Enterococcus faecalis OG1RF proteome across a six-hour growth curve in BHI broth

An overnight culture of the laboratory strain Enterococcus faecalis OG1RF was diluted into fresh brain heart infusion broth and grown statically at 37 °C in air. Cells were sampled every hour from 1 to 6 h, spanning lag phase, exponential growth and the approach to stationary phase. OG1RF carries a rifampicin-resistance mutation in RNA polymerase, so its expression may differ somewhat from other strains.

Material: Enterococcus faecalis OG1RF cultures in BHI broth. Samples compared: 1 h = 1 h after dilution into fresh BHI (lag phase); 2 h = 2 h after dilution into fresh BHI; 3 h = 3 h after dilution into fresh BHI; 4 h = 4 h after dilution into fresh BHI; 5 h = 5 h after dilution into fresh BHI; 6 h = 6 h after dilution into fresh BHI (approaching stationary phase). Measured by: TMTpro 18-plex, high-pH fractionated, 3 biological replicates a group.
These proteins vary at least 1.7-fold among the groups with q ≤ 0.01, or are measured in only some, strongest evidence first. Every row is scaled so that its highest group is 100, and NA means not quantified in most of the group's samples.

gene name,name,1 h,2 h,3 h,4 h,5 h,6 h
amaP,alkaline shock response membrane anchor protein AmaP,45,28,20,23,77,100
pyrF,orotidine-5'-phosphate decarboxylase,41,26,23,30,100,98
gelE,M4 family metallopeptidase coccolysin,24,27,35,100,62,38
pyrE,orotate phosphoribosyltransferase,47,31,26,32,100,99
tyrS,tyrosine--tRNA ligase,87,51,31,34,92,100
arcC,carbamate kinase,100,42,27,26,36,45
pyrR,bifunctional pyr operon transcriptional regulator/uracil phosphoribosyltransferase PyrR,44,30,29,50,100,99
entV,enterococcin EntV,31,27,27,53,100,94
aroF,3-deoxy-7-phosphoheptulonate synthase,100,61,41,36,66,66
argF,ornithine carbamoyltransferase,100,46,28,30,38,45
arcA,arginine deiminase,100,48,32,34,42,48
clpB,ATP-dependent chaperone ClpB,100,58,34,23,22,25
citE,citrate (pro-3S)-lyase subunit beta,100,58,46,47,44,47
citF,citrate lyase subunit alpha,100,58,42,46,42,45
dhaK,dihydroxyacetone kinase subunit DhaK,100,56,43,48,50,56
ahpC,alkyl hydroperoxide reductase subunit C,48,87,100,91,94,91
dhaL,dihydroxyacetone kinase subunit DhaL,100,59,48,53,57,61
aroC,chorismate synthase,100,69,50,48,71,72
pfkB,1-phosphofructokinase,75,89,100,70,53,54
tdc,tyrosine decarboxylase,45,37,47,100,82,84
opp2A,oligopeptide ABC transporter substrate-binding protein Opp2A,83,65,54,61,99,100
nagE,N-acetylglucosamine-specific PTS transporter subunit IIBC,96,100,86,67,35,44
aroB,3-dehydroquinate synthase,100,67,50,48,72,75
mnmA,tRNA 2-thiouridine(34) synthase MnmA,100,69,53,66,83,78
adhP,alcohol dehydrogenase AdhP,100,69,54,64,84,87
dhaM,dihydroxyacetone kinase phosphoryl donor subunit DhaM,100,56,44,50,67,75
thiD,bifunctional hydroxymethylpyrimidine kinase/phosphomethylpyrimidine kinase,100,66,52,61,71,75
budA,acetolactate decarboxylase,60,52,57,68,100,98
nrdG,anaerobic ribonucleoside-triphosphate reductase activating protein,62,54,57,77,100,86
murA,UDP-N-acetylglucosamine 1-carboxyvinyltransferase,91,96,100,88,53,52
mfd,transcription-repair coupling factor,100,86,55,48,24,31
rbsK,ribokinase,88,59,52,68,86,100
dnaK,molecular chaperone DnaK,100,65,45,52,64,56
infB,translation initiation factor IF-2,100,85,29,67,49,23
tyrP,tyrosine-tyramine antiporter,35,34,49,100,65,91
cydB,cytochrome d ubiquinol oxidase subunit II,32,71,100,94,40,43
sprE,serine proteinase SprE,48,49,54,79,100,82
citX,citrate lyase holo-,100,65,43,47,98,68
rpoC,DNA-directed RNA polymerase subunit beta',89,100,56,56,24,31
treP,PTS system trehalose-specific EIIBC component,100,69,53,71,45,50
ygjK,alpha-glucosidase,68,58,48,100,83,84
citD,citrate lyase acyl carrier protein,100,65,56,59,54,56
atpB,F0F1 ATP synthase subunit A,48,53,54,71,100,97
opp2F,oligopeptide ABC transporter ATP-binding protein Opp2F,81,63,57,59,99,100
fsrC,sensor histidine kinase FsrC,71,54,61,85,90,100
aroE,shikimate dehydrogenase,100,71,57,57,78,81
rnr,ribonuclease R,100,83,30,68,52,27
rpoB,DNA-directed RNA polymerase subunit beta,89,100,42,63,32,35
glpO,type 1 glycerol-3-phosphate oxidase,70,58,55,59,60,100
addA,helicase-exonuclease AddAB subunit AddA,100,98,65,60,38,45
aroA,3-phosphoshikimate 1-carboxyvinyltransferase,100,76,58,61,77,81
liaX,daptomycin-sensing surface protein LiaX,100,78,50,77,96,79
raiA,ribosome-associated translation inhibitor RaiA,69,62,57,66,100,95
rpsN,30S ribosomal protein S14,100,79,72,59,47,49
citC,,100,62,44,52,65,61
ftsH,ATP-dependent zinc metalloprotease FtsH,100,92,34,88,69,30
dnaJ,molecular chaperone DnaJ,100,78,46,71,73,53
nhaC,Na+/H+ antiporter NhaC,79,68,51,54,80,100
yidC,membrane protein insertase YidC,55,77,100,91,91,91
glmS,glutamine--fructose-6-phosphate transaminase (isomerizing),84,100,84,67,37,43
uvrA,excinuclease ABC subunit UvrA,100,84,59,58,44,49
mgtA,magnesium-translocating P-type ATPase,88,100,94,87,56,64
smc,chromosome segregation protein SMC,100,99,52,74,48,52
thiE,thiamine phosphate synthase,57,68,68,100,96,91
erfD,multidrug ABC transporter ATP-binding protein/permease ErfD,63,86,100,84,54,62
tgt,tRNA guanosine(34) transglycosylase Tgt,100,96,55,90,73,48
opp1C,oligopeptide ABC transporter permease Opp1C,54,80,100,90,76,84
rpmI,50S ribosomal protein L35,89,100,67,86,72,53
rpsU,30S ribosomal protein S21,79,89,50,100,83,57
recN,DNA repair protein RecN,92,100,57,76,66,58

Enzymes of the arginine deiminase pathway (ArcA, ArgF, ArcC) and citrate lyase subunits are highest at 1 h and fall afterwards, in line with features carried over from the overnight stationary-phase culture. Pyrimidine biosynthesis proteins (PyrE, PyrF, PyrR) peak at 5–6 h as growth slows. The secreted gelatinase GelE, whose expression is controlled by quorum sensing, peaks at 4 h.